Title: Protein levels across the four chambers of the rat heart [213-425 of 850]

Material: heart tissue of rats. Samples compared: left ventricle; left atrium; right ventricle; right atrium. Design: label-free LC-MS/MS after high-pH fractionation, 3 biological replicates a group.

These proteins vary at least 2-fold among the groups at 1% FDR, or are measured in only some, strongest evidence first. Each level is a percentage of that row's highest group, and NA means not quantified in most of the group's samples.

Phb2 (prohibitin 2) | left ventricle = 100, left atrium = 36, right ventricle = 87, right atrium = 33
Atp8a1 (ATPase, aminophospholipid transporter (APLT), class I, type 8A, member 1) | left ventricle = 32, left atrium = 100, right ventricle = 18, right atrium = 72
Ndufs3 (NADH dehydrogenase (ubiquinone) Fe-S protein 3) | left ventricle = 100, left atrium = 31, right ventricle = 66, right atrium = 23
Ehbp1 (EH domain binding protein 1) | left ventricle = 40, left atrium = 100, right ventricle = 28, right atrium = 91
Hccs (holocytochrome c synthase) | left ventricle = 100, left atrium = 33, right ventricle = 88, right atrium = 32
Lypla1 (lysophospholipase I) | left ventricle = 61, left atrium = 37, right ventricle = 100, right atrium = 30
Qsox1 (Sulfhydryl oxidase 1) | left ventricle = 25, left atrium = 88, right ventricle = 19, right atrium = 100
Hibch (3-hydroxyisobutyryl-CoA hydrolase, mitochondrial) | left ventricle = 100, left atrium = 36, right ventricle = 85, right atrium = 33
Synm (synemin, intermediate filament protein) | left ventricle = 22, left atrium = 96, right ventricle = 42, right atrium = 100
Ndufa12 (NADH dehydrogenase (ubiquinone) 1 alpha subcomplex, 12) | left ventricle = 100, left atrium = 23, right ventricle = 49, right atrium = 18
Hadha (Trifunctional enzyme subunit alpha, mitochondrial) | left ventricle = 100, left atrium = 39, right ventricle = 97, right atrium = 39
Pdhb (pyruvate dehydrogenase (lipoamide) beta) | left ventricle = 100, left atrium = 32, right ventricle = 75, right atrium = 33
Ogdh (2-oxoglutarate dehydrogenase complex component E1) | left ventricle = 100, left atrium = 37, right ventricle = 80, right atrium = 38
Vwf (von Willebrand factor) | left ventricle = 18, left atrium = 100, right ventricle = 54, right atrium = 71
Mt-nd5 (NADH-ubiquinone oxidoreductase chain 5) | left ventricle = 100, left atrium = 17, right ventricle = 32, right atrium = 17
Rgma (repulsive guidance molecule family member A) | left ventricle = 100, left atrium = 29, right ventricle = 77, right atrium = 20
Tfrc (Transferrin receptor protein 1) | left ventricle = 100, left atrium = 41, right ventricle = 97, right atrium = 35
Sucla2 (succinate-CoA ligase, ADP-forming, beta subunit) | left ventricle = 100, left atrium = 36, right ventricle = 97, right atrium = 42
Gnb5 (guanine nucleotide binding protein (G protein), beta 5) | left ventricle = 20, left atrium = 100, right ventricle = 69, right atrium = 70
Ndufb9 (NADH dehydrogenase (ubiquinone) 1 beta subcomplex, 9) | left ventricle = 100, left atrium = 22, right ventricle = 50, right atrium = 16
Me3 (malic enzyme 3, NADP(+)-dependent, mitochondrial) | left ventricle = 100, left atrium = 26, right ventricle = 88, right atrium = 33
Wdr11 (WD repeat domain 11) | left ventricle = 17, left atrium = 92, right ventricle = 45, right atrium = 100
Ppp1r1a (Protein phosphatase 1 regulatory subunit 1A) | left ventricle = 26, left atrium = 75, right ventricle = 23, right atrium = 100
Atp5if1 (ATPase inhibitor, mitochondrial) | left ventricle = 28, left atrium = 20, right ventricle = 100, right atrium = 23
Fbln2 (fibulin 2) | left ventricle = 24, left atrium = 70, right ventricle = 56, right atrium = 100
Pla2g4a (phospholipase A2, group IVA (cytosolic, calcium-dependent)) | left ventricle = 18, left atrium = 100, right ventricle = 30, right atrium = 70
Aox1 (aldehyde oxidase 1) | left ventricle = 18, left atrium = 100, right ventricle = 32, right atrium = 85
Mecp2 (methyl CpG binding protein 2) | left ventricle = 47, left atrium = 88, right ventricle = 30, right atrium = 100
Ndufb4 (similar to NADH dehydrogenase (ubiquinone) 1 beta subcomplex, 4, 15kDa) | left ventricle = 100, left atrium = 24, right ventricle = 71, right atrium = 22
Txnrd2 (Thioredoxin reductase 2, mitochondrial) | left ventricle = 100, left atrium = 33, right ventricle = 81, right atrium = 45
Vdac1 (Non-selective voltage-gated ion channel VDAC1) | left ventricle = 100, left atrium = 34, right ventricle = 71, right atrium = 29
Atp5i (ATP synthase, H+ transporting, mitochondrial Fo complex, subunit E) | left ventricle = 100, left atrium = 33, right ventricle = 91, right atrium = 32
Aprt (adenine phosphoribosyl transferase) | left ventricle = 100, left atrium = 42, right ventricle = 98, right atrium = 34
Smim12 (Small integral membrane protein 12) | left ventricle = 100, left atrium = 35, right ventricle = 48, right atrium = 23
Uqcrh (ubiquinol-cytochrome c reductase hinge protein) | left ventricle = 100, left atrium = 30, right ventricle = 56, right atrium = 28
Dbt (dihydrolipoamide branched chain transacylase E2) | left ventricle = 100, left atrium = 31, right ventricle = 89, right atrium = 43
Coq6 (Ubiquinone biosynthesis monooxygenase COQ6, mitochondrial) | left ventricle = 100, left atrium = 38, right ventricle = 96, right atrium = 35
Sdha (succinate dehydrogenase complex, subunit A, flavoprotein (Fp)) | left ventricle = 91, left atrium = 37, right ventricle = 100, right atrium = 39
Acadl (Long-chain specific acyl-CoA dehydrogenase, mitochondrial) | left ventricle = 100, left atrium = 38, right ventricle = 100, right atrium = 37
Ndufs5b (NADH dehydrogenase (ubiquinone) Fe-S protein 5) | left ventricle = 100, left atrium = 22, right ventricle = 55, right atrium = 23
Ogn (mimecan-like) | left ventricle = 25, left atrium = 60, right ventricle = 100, right atrium = 63
Bphl (biphenyl hydrolase-like (serine hydrolase)) | left ventricle = 100, left atrium = 32, right ventricle = 99, right atrium = 41
Rcbtb2 (RCC1 and BTB domain-containing protein 2) | left ventricle = 25, left atrium = 98, right ventricle = 37, right atrium = 100
Aplp2 (amyloid beta (A4) precursor-like protein 2) | left ventricle = 27, left atrium = 100, right ventricle = 20, right atrium = 59
Nadkd1 (NAD kinase 2, mitochondrial) | left ventricle = 97, left atrium = 35, right ventricle = 100, right atrium = 40
Fdx1 (ferredoxin 1) | left ventricle = 100, left atrium = 22, right ventricle = 85, right atrium = 32
Decr1 (2,4-dienoyl CoA reductase 1, mitochondrial) | left ventricle = 89, left atrium = 38, right ventricle = 100, right atrium = 40
Gatsl2 (GATS protein-like 2) | left ventricle = 18, left atrium = 100, right ventricle = 26, right atrium = 68
ENSRNOG00000048902 (influenza virus NS1A binding protein) | left ventricle = 100, left atrium = 20, right ventricle = 88, right atrium = 16
Vcam1 (vascular cell adhesion molecule 1) | left ventricle = 19, left atrium = 100, right ventricle = 19, right atrium = 79
Bckdhb (2-oxoisovalerate dehydrogenase subunit beta, mitochondrial) | left ventricle = 100, left atrium = 37, right ventricle = 93, right atrium = 32
Aldh2 (aldehyde dehydrogenase 2 family (mitochondrial)) | left ventricle = 100, left atrium = 41, right ventricle = 97, right atrium = 38
Cyb5r3 (cytochrome b5 reductase 3) | left ventricle = 100, left atrium = 34, right ventricle = 98, right atrium = 38
Jph2 (Junctophilin-2) | left ventricle = 100, left atrium = 32, right ventricle = 55, right atrium = 32
Mcat (malonyl CoA:ACP acyltransferase (mitochondrial)) | left ventricle = 100, left atrium = 40, right ventricle = 95, right atrium = 33
Dnajc28 (DnaJ (Hsp40) homolog, subfamily C, member 28) | left ventricle = 100, left atrium = 30, right ventricle = 41, right atrium = 18
Uqcrb (ubiquinol-cytochrome c reductase binding protein) | left ventricle = 100, left atrium = 29, right ventricle = 74, right atrium = 24
Sema3c (sema domain, immunoglobulin domain (Ig), short basic domain, secreted, (semaphorin) 3C) | left ventricle = 100, left atrium = 18, right ventricle = 80, right atrium = NA
Ndufb3 (NADH dehydrogenase (ubiquinone) 1 beta subcomplex 3-like) | left ventricle = 100, left atrium = 25, right ventricle = 76, right atrium = 22
Ntpcr (nucleoside-triphosphatase, cancer-related) | left ventricle = 100, left atrium = 39, right ventricle = 97, right atrium = 31
Idh1 (isocitrate dehydrogenase 1 (NADP+), soluble) | left ventricle = 100, left atrium = 27, right ventricle = 71, right atrium = 31
Ndufs7 (NADH dehydrogenase (ubiquinone) Fe-S protein 7) | left ventricle = 100, left atrium = 32, right ventricle = 69, right atrium = 21
Atp1a2 (Sodium/potassium-transporting ATPase subunit alpha-2) | left ventricle = 100, left atrium = 38, right ventricle = 82, right atrium = 39
Amacr (alpha-methylacyl-CoA racemase) | left ventricle = 97, left atrium = 32, right ventricle = 100, right atrium = 29
Rer1 (retention in endoplasmic reticulum sorting receptor 1) | left ventricle = 70, left atrium = 100, right ventricle = 26, right atrium = 83
Setd7 (SET domain containing (lysine methyltransferase) 7) | left ventricle = 28, left atrium = 100, right ventricle = 22, right atrium = 97
Ndufc2 (NADH dehydrogenase (ubiquinone) 1, subcomplex unknown, 2) | left ventricle = 100, left atrium = 21, right ventricle = 55, right atrium = 29
Cpd (carboxypeptidase D) | left ventricle = 27, left atrium = 100, right ventricle = 34, right atrium = 97
Uqcrc1 (Cytochrome b-c1 complex subunit 1, mitochondrial) | left ventricle = 100, left atrium = 36, right ventricle = 82, right atrium = 34
Pdp2 ([Pyruvate dehydrogenase [acetyl-transferring]]-phosphatase 2, mitochondrial) | left ventricle = 100, left atrium = 24, right ventricle = 74, right atrium = 41
Hspb6 (Heat shock protein beta-6) | left ventricle = 96, left atrium = 32, right ventricle = 100, right atrium = 31
Plbd1 (Phospholipase B-like 1) | left ventricle = 56, left atrium = 27, right ventricle = 100, right atrium = 22
Vcan (versican) | left ventricle = 22, left atrium = 81, right ventricle = 34, right atrium = 100
Fbn1 (fibrillin 1) | left ventricle = 29, left atrium = 100, right ventricle = 35, right atrium = 95
Mief2 (mitochondrial elongation factor 2) | left ventricle = 100, left atrium = 28, right ventricle = 91, right atrium = 27
Cyp20a1 (cytochrome P450, family 20, subfamily a, polypeptide 1) | left ventricle = 62, left atrium = 22, right ventricle = 100, right atrium = 24
Oxnad1 (oxidoreductase NAD-binding domain containing 1) | left ventricle = 96, left atrium = 37, right ventricle = 100, right atrium = 37
H3-3b (Histone H3.3) | left ventricle = 19, left atrium = 77, right ventricle = 100, right atrium = NA
Pkp4 (plakophilin 4) | left ventricle = 22, left atrium = 79, right ventricle = 35, right atrium = 100
Got1 (glutamic-oxaloacetic transaminase 1, soluble) | left ventricle = 100, left atrium = 41, right ventricle = 91, right atrium = 45
Sdhaf2 (Succinate dehydrogenase assembly factor 2, mitochondrial) | left ventricle = 97, left atrium = 33, right ventricle = 100, right atrium = 15
Cd36 (CD36 molecule (thrombospondin receptor)) | left ventricle = 100, left atrium = 31, right ventricle = 70, right atrium = 35
Fh (Fumarate hydratase, mitochondrial) | left ventricle = 100, left atrium = 37, right ventricle = 79, right atrium = 44
Mical3 (microtubule associated monooxygenase, calponin and LIM domain containing 3) | left ventricle = 47, left atrium = 100, right ventricle = 31, right atrium = 89
Man2a2 (mannosidase, alpha, class 2A, member 2) | left ventricle = 32, left atrium = 100, right ventricle = 30, right atrium = 87
Mb (Myoglobin) | left ventricle = 90, left atrium = 34, right ventricle = 100, right atrium = 37
Sgce (sarcoglycan, epsilon) | left ventricle = 25, left atrium = 86, right ventricle = 27, right atrium = 100
Lmcd1 (LIM and cysteine-rich domains 1) | left ventricle = 89, left atrium = 34, right ventricle = 100, right atrium = 36
Smarcd2 (SWI/SNF related, matrix associated, actin dependent regulator of chromatin, subfamily d, member 2) | left ventricle = 100, left atrium = 45, right ventricle = 91, right atrium = 30
Dpysl2 (Dihydropyrimidinase-related protein 2) | left ventricle = 37, left atrium = 100, right ventricle = 48, right atrium = 92
Trak1 (trafficking protein, kinesin binding 1) | left ventricle = 100, left atrium = 35, right ventricle = 52, right atrium = 27
Uqcrc2 (Cytochrome b-c1 complex subunit 2, mitochondrial) | left ventricle = 100, left atrium = 28, right ventricle = 70, right atrium = 38
Mpc2 (Mitochondrial pyruvate carrier 2) | left ventricle = 88, left atrium = 26, right ventricle = 100, right atrium = 30
Rgs6 (regulator of G-protein signaling 6) | left ventricle = 29, left atrium = 100, right ventricle = 39, right atrium = 83
Hsdl2 (hydroxysteroid dehydrogenase like 2) | left ventricle = 100, left atrium = 38, right ventricle = 99, right atrium = 43
Ak2 (adenylate kinase 2) | left ventricle = 85, left atrium = 36, right ventricle = 100, right atrium = 33
Tefm (transcription elongation factor, mitochondrial) | left ventricle = 100, left atrium = 17, right ventricle = 66, right atrium = 32
Grn (granulin) | left ventricle = 19, left atrium = 75, right ventricle = 93, right atrium = 100
Tha1 (similar to threonine aldolase 1) | left ventricle = 62, left atrium = 20, right ventricle = 100, right atrium = 24
Timm21 (Mitochondrial import inner membrane translocase subunit Tim21) | left ventricle = 100, left atrium = 37, right ventricle = 85, right atrium = 35
Mt-nd1 (NADH-ubiquinone oxidoreductase chain 1) | left ventricle = 100, left atrium = 19, right ventricle = 16, right atrium = 30
Phospho1 (phosphatase, orphan 1) | left ventricle = 100, left atrium = 35, right ventricle = 91, right atrium = 40
Stx12 (Syntaxin-12) | left ventricle = 54, left atrium = 98, right ventricle = 37, right atrium = 100
Coq7 (NADPH-dependent 3-demethoxyubiquinone 3-hydroxylase, mitochondrial) | left ventricle = 91, left atrium = 36, right ventricle = 100, right atrium = 43
Afg3l2 (AFG3-like AAA ATPase 2) | left ventricle = 91, left atrium = 40, right ventricle = 100, right atrium = 44
Sdhb (succinate dehydrogenase complex, subunit B, iron sulfur (Ip)) | left ventricle = 87, left atrium = 41, right ventricle = 100, right atrium = 43
Coa3 (cytochrome C oxidase assembly factor 3) | left ventricle = 100, left atrium = 26, right ventricle = 64, right atrium = 30
Cmbl (Carboxymethylenebutenolidase homolog) | left ventricle = 100, left atrium = 40, right ventricle = 95, right atrium = 36
Gstm7 (Glutathione S-transferase Mu 7) | left ventricle = 89, left atrium = 36, right ventricle = 100, right atrium = 35
Mrpl32 (mitochondrial ribosomal protein L32) | left ventricle = 100, left atrium = 26, right ventricle = 58, right atrium = 29
Mrpl53 (mitochondrial ribosomal protein L53) | left ventricle = 100, left atrium = 27, right ventricle = 73, right atrium = 31
Mrpl37 (Large ribosomal subunit protein mL37) | left ventricle = 100, left atrium = 34, right ventricle = 92, right atrium = 43
Slc25a13 (solute carrier family 25 (aspartate/glutamate carrier), member 13) | left ventricle = 100, left atrium = 39, right ventricle = 73, right atrium = 43
Aldh3a1 (aldehyde dehydrogenase 3 family, member A1) | left ventricle = 22, left atrium = 52, right ventricle = 30, right atrium = 100
Ptpmt1 (protein tyrosine phosphatase, mitochondrial 1) | left ventricle = 100, left atrium = 39, right ventricle = 96, right atrium = 44
Pcca (propionyl CoA carboxylase, alpha polypeptide) | left ventricle = 100, left atrium = 39, right ventricle = 91, right atrium = 44
Acox1 (Peroxisomal acyl-coenzyme A oxidase 1) | left ventricle = 87, left atrium = 40, right ventricle = 100, right atrium = 35
Slc12a7 (solute carrier family 12 (potassium/chloride transporter), member 7) | left ventricle = 100, left atrium = 33, right ventricle = 61, right atrium = 31
Macroh2a1 (Core histone macro-H2A.1) | left ventricle = 56, left atrium = 100, right ventricle = 35, right atrium = 92
C1qbp (complement component 1, q subcomponent binding protein) | left ventricle = 100, left atrium = 25, right ventricle = 21, right atrium = 33
Phyh (Phytanoyl-CoA dioxygenase, peroxisomal) | left ventricle = 100, left atrium = 39, right ventricle = 98, right atrium = 37
Map3k5 (mitogen-activated protein kinase kinase kinase 5) | left ventricle = 100, left atrium = 24, right ventricle = 88, right atrium = 24
Mrpl14 (mitochondrial ribosomal protein L14) | left ventricle = 100, left atrium = 38, right ventricle = 79, right atrium = 34
Chchd3 (coiled-coil-helix-coiled-coil-helix domain containing 3) | left ventricle = 100, left atrium = 26, right ventricle = 55, right atrium = 26
Cryl1 (Lambda-crystallin homolog) | left ventricle = 100, left atrium = 28, right ventricle = 88, right atrium = 41
Pptc7 (PTC7 protein phosphatase homolog (S. cerevisiae)) | left ventricle = 100, left atrium = 39, right ventricle = 81, right atrium = 34
Idh3g (isocitrate dehydrogenase 3 (NAD), gamma) | left ventricle = 100, left atrium = 40, right ventricle = 82, right atrium = 41
ENSRNOG00000040303 (CCAAT/enhancer binding protein (C/EBP), zeta, opposite strand) | left ventricle = 72, left atrium = 22, right ventricle = 100, right atrium = 19
mrpl11 (mitochondrial ribosomal protein L11) | left ventricle = 100, left atrium = 36, right ventricle = 84, right atrium = 43
Dcxr (dicarbonyl L-xylulose reductase) | left ventricle = 38, left atrium = 100, right ventricle = 43, right atrium = 81
Clpp (caseinolytic mitochondrial matrix peptidase proteolytic subunit) | left ventricle = 100, left atrium = 41, right ventricle = 80, right atrium = 30
Ptgfrn (prostaglandin F2 receptor inhibitor) | left ventricle = 39, left atrium = 98, right ventricle = 44, right atrium = 100
Abcb6 (ATP-binding cassette sub-family B member 6) | left ventricle = 100, left atrium = 84, right ventricle = 25, right atrium = 80
Trove2 (TROVE domain family, member 2) | left ventricle = 31, left atrium = 89, right ventricle = 44, right atrium = 100
Hspa9 (Stress-70 protein, mitochondrial) | left ventricle = 97, left atrium = 42, right ventricle = 100, right atrium = 45
Uqcrfs1 (Cytochrome b-c1 complex subunit Rieske, mitochondrial) | left ventricle = 100, left atrium = 27, right ventricle = 52, right atrium = 28
Fxn (frataxin) | left ventricle = 25, left atrium = 41, right ventricle = 100, right atrium = 24
Ndufs8 (NADH dehydrogenase (ubiquinone) Fe-S protein 8) | left ventricle = 100, left atrium = 30, right ventricle = 65, right atrium = 20
Mterf2 (MTERF domain containing 3) | left ventricle = 100, left atrium = 30, right ventricle = 89, right atrium = 26
Arhgap1 (Rho GTPase activating protein 1) | left ventricle = 38, left atrium = 100, right ventricle = 42, right atrium = 100
Cyc1 (cytochrome c-1) | left ventricle = 79, left atrium = 26, right ventricle = 100, right atrium = 31
Mapt (microtubule-associated protein tau) | left ventricle = 100, left atrium = 40, right ventricle = 70, right atrium = 38
Sts (steroid sulfatase (microsomal), isozyme S) | left ventricle = 100, left atrium = 21, right ventricle = 58, right atrium = 39
Coq8a (Atypical kinase COQ8A, mitochondrial) | left ventricle = 100, left atrium = 35, right ventricle = 92, right atrium = 44
Sec61a1 (Sec61 alpha 1 subunit (S. cerevisiae)) | left ventricle = 44, left atrium = 88, right ventricle = 30, right atrium = 100
Yars2 (tyrosyl-tRNA synthetase 2 (mitochondrial)) | left ventricle = 100, left atrium = 30, right ventricle = 99, right atrium = 35
Ntn1 (netrin 1) | left ventricle = 96, left atrium = 34, right ventricle = 100, right atrium = 34
Prelp (Prolargin) | left ventricle = 33, left atrium = 100, right ventricle = 62, right atrium = 87
Inpp5a (Inositol polyphosphate-5-phosphatase A) | left ventricle = 100, left atrium = 40, right ventricle = 82, right atrium = 34
Ece1 (endothelin converting enzyme 1) | left ventricle = 28, left atrium = 100, right ventricle = 30, right atrium = 82
Atp5j2 (ATP synthase, H+ transporting, mitochondrial Fo complex, subunit F2) | left ventricle = 72, left atrium = 34, right ventricle = 100, right atrium = 29
Aoc3 (proteasome (prosome, macropain) activator subunit 3) | left ventricle = 36, left atrium = 96, right ventricle = 51, right atrium = 100
Pgm1 (phosphoglucomutase 1) | left ventricle = 80, left atrium = 39, right ventricle = 100, right atrium = 43
Pdha1l1 (pyruvate dehydrogenase (lipoamide) alpha 1-like 1) | left ventricle = 100, left atrium = 43, right ventricle = 84, right atrium = 45
Cox6b1 (similar to cytochrome c oxidase, subunit VIb polypeptide 1) | left ventricle = 100, left atrium = 34, right ventricle = 69, right atrium = 39
Gmpr (guanosine monophosphate reductase) | left ventricle = 67, left atrium = 27, right ventricle = 100, right atrium = 35
Lrpprc (leucine-rich pentatricopeptide repeat containing) | left ventricle = 100, left atrium = 47, right ventricle = 99, right atrium = 43
Dusp23 (dual specificity phosphatase 23) | left ventricle = 68, left atrium = 32, right ventricle = 100, right atrium = 44
Ndufs2 (NADH dehydrogenase [ubiquinone] iron-sulfur protein 2, mitochondrial) | left ventricle = 100, left atrium = 31, right ventricle = 54, right atrium = 27
Col14a1 (collagen, type XIV, alpha 1) | left ventricle = 40, left atrium = 99, right ventricle = 61, right atrium = 100
Cox6c2 (Cytochrome c oxidase subunit 6C-2) | left ventricle = 100, left atrium = 34, right ventricle = 57, right atrium = 26
Pycr2 (pyrroline-5-carboxylate reductase family, member 2) | left ventricle = 23, left atrium = 100, right ventricle = 24, right atrium = 96
Aifm1 (Apoptosis-inducing factor 1, mitochondrial) | left ventricle = 100, left atrium = 39, right ventricle = 92, right atrium = 48
Ndufa9 (NADH dehydrogenase (ubiquinone) 1 alpha subcomplex, 9) | left ventricle = 100, left atrium = 28, right ventricle = 59, right atrium = 25
Susd2 (sushi domain containing 2) | left ventricle = 100, left atrium = 23, right ventricle = 98, right atrium = 51
Tufm (Elongation factor Tu, mitochondrial) | left ventricle = 100, left atrium = 40, right ventricle = 92, right atrium = 42
Fam185a (family with sequence similarity 185, member A) | left ventricle = 94, left atrium = 39, right ventricle = 100, right atrium = 31
RGD1311756 (similar to hypothetical protein FLJ20950) | left ventricle = 100, left atrium = 38, right ventricle = 87, right atrium = 43
Aldh6a1 (aldehyde dehydrogenase 6 family, member A1) | left ventricle = 100, left atrium = 44, right ventricle = 98, right atrium = 49
Top2a (topoisomerase (DNA) II alpha) | left ventricle = 33, left atrium = 100, right ventricle = 26, right atrium = 91
Igfbp3 (insulin-like growth factor binding protein 3) | left ventricle = 28, left atrium = 100, right ventricle = 29, right atrium = 85
Palld (palladin, cytoskeletal associated protein) | left ventricle = 38, left atrium = 100, right ventricle = 57, right atrium = 92
Spg7 (spastic paraplegia 7 homolog (human)) | left ventricle = 97, left atrium = 49, right ventricle = 100, right atrium = 40
Ndufaf4 (NADH dehydrogenase (ubiquinone) complex I, assembly factor 4) | left ventricle = 100, left atrium = 40, right ventricle = 74, right atrium = 39
Mrpl39 (mitochondrial ribosomal protein L39) | left ventricle = 100, left atrium = 50, right ventricle = 96, right atrium = 37
Suclg1 (succinate-CoA ligase, alpha subunit) | left ventricle = 100, left atrium = 49, right ventricle = 96, right atrium = 42
Guf1 (GUF1 GTPase homolog (S. cerevisiae)) | left ventricle = 100, left atrium = 39, right ventricle = 85, right atrium = 33
Pdhx (pyruvate dehydrogenase complex, component X) | left ventricle = 100, left atrium = 42, right ventricle = 80, right atrium = 40
Dmac2 (Distal membrane-arm assembly complex protein 2) | left ventricle = 100, left atrium = 46, right ventricle = 83, right atrium = 34
Cacna1c (calcium channel, voltage-dependent, L type, alpha 1C subunit) | left ventricle = 100, left atrium = 34, right ventricle = 61, right atrium = 35
Mtm1 (Myotubularin) | left ventricle = 95, left atrium = 40, right ventricle = 100, right atrium = 44
Pdk4 (pyruvate dehydrogenase kinase, isozyme 4) | left ventricle = 100, left atrium = 34, right ventricle = 83, right atrium = 33
Sptb (spectrin, beta, erythrocytic) | left ventricle = 34, left atrium = 100, right ventricle = 39, right atrium = 86
Rpa1 (replication protein A1) | left ventricle = 34, left atrium = 94, right ventricle = 36, right atrium = 100
Eef1a1 (Elongation factor 1-alpha 1) | left ventricle = 35, left atrium = 93, right ventricle = 47, right atrium = 100
Lbh (limb bud and heart development) | left ventricle = 100, left atrium = 31, right ventricle = 80, right atrium = 36
ENSRNOG00000020602 (NADH dehydrogenase (ubiquinone) 1 alpha subcomplex, 13) | left ventricle = 100, left atrium = 27, right ventricle = 51, right atrium = 22
Timm17a (translocase of inner mitochondrial membrane 17 homolog A (yeast)) | left ventricle = 92, left atrium = 25, right ventricle = 100, right atrium = 24
Adipoq (adiponectin, C1Q and collagen domain containing) | left ventricle = 48, left atrium = 59, right ventricle = 23, right atrium = 100
Itgb2 (integrin, beta 2) | left ventricle = 29, left atrium = 100, right ventricle = 22, right atrium = 58
Cox6a1 (cytochrome c oxidase, subunit VIa, polypeptide 1) | left ventricle = 100, left atrium = 36, right ventricle = 52, right atrium = 29
Cars2 (cysteinyl-tRNA synthetase 2, mitochondrial) | left ventricle = 100, left atrium = 37, right ventricle = 82, right atrium = 44
Ehhadh (Peroxisomal bifunctional enzyme) | left ventricle = 87, left atrium = 40, right ventricle = 100, right atrium = 27
Ptgs1 (prostaglandin-endoperoxide synthase 1) | left ventricle = 26, left atrium = 100, right ventricle = 37, right atrium = 95
Acss1 (acyl-CoA synthetase short-chain family member 1) | left ventricle = 80, left atrium = 40, right ventricle = 100, right atrium = 49
Efhd1 (EF-hand domain family, member D1) | left ventricle = 28, left atrium = NA, right ventricle = 100, right atrium = NA
LOC690000 (similar to CG3740-PA) | left ventricle = 54, left atrium = 27, right ventricle = 100, right atrium = 33
Anxa1 (annexin A1) | left ventricle = 42, left atrium = 90, right ventricle = 55, right atrium = 100
Mrpl2 (Large ribosomal subunit protein uL2m) | left ventricle = 100, left atrium = 39, right ventricle = 75, right atrium = 46
Fahd1 (Oxaloacetate tautomerase FAHD1, mitochondrial) | left ventricle = 100, left atrium = 41, right ventricle = 78, right atrium = 37
Mlec (Malectin) | left ventricle = 55, left atrium = 100, right ventricle = 38, right atrium = 97
Slc12a4 (Solute carrier family 12 member 4) | left ventricle = 45, left atrium = 100, right ventricle = 35, right atrium = 77
Lrrc1 (leucine rich repeat containing 1) | left ventricle = 97, left atrium = 39, right ventricle = 100, right atrium = 33
Bcs1l (BC1 (ubiquinol-cytochrome c reductase) synthesis-like) | left ventricle = 100, left atrium = 39, right ventricle = 100, right atrium = 40
Thbd (thrombomodulin) | left ventricle = 100, left atrium = 25, right ventricle = 59, right atrium = 23
Gfm1 (G elongation factor, mitochondrial 1) | left ventricle = 100, left atrium = 53, right ventricle = 96, right atrium = 43
Mrps36 (mitochondrial ribosomal protein S36) | left ventricle = 100, left atrium = 37, right ventricle = 70, right atrium = 34
Synj2bp (Synaptojanin-2-binding protein) | left ventricle = 100, left atrium = 32, right ventricle = 54, right atrium = 29
Oxct1 (3-oxoacid CoA transferase 1) | left ventricle = 79, left atrium = 47, right ventricle = 100, right atrium = 43
Pisd (phosphatidylserine decarboxylase) | left ventricle = 100, left atrium = 32, right ventricle = 84, right atrium = 35
Tomm5 (translocase of outer mitochondrial membrane 5 homolog-like) | left ventricle = 100, left atrium = 23, right ventricle = 38, right atrium = 31
Mrpl12 (mitochondrial ribosomal protein L12) | left ventricle = 100, left atrium = 36, right ventricle = 80, right atrium = 41
Hmgn5 (high mobility group nucleosome binding domain 5) | left ventricle = 30, left atrium = 85, right ventricle = 34, right atrium = 100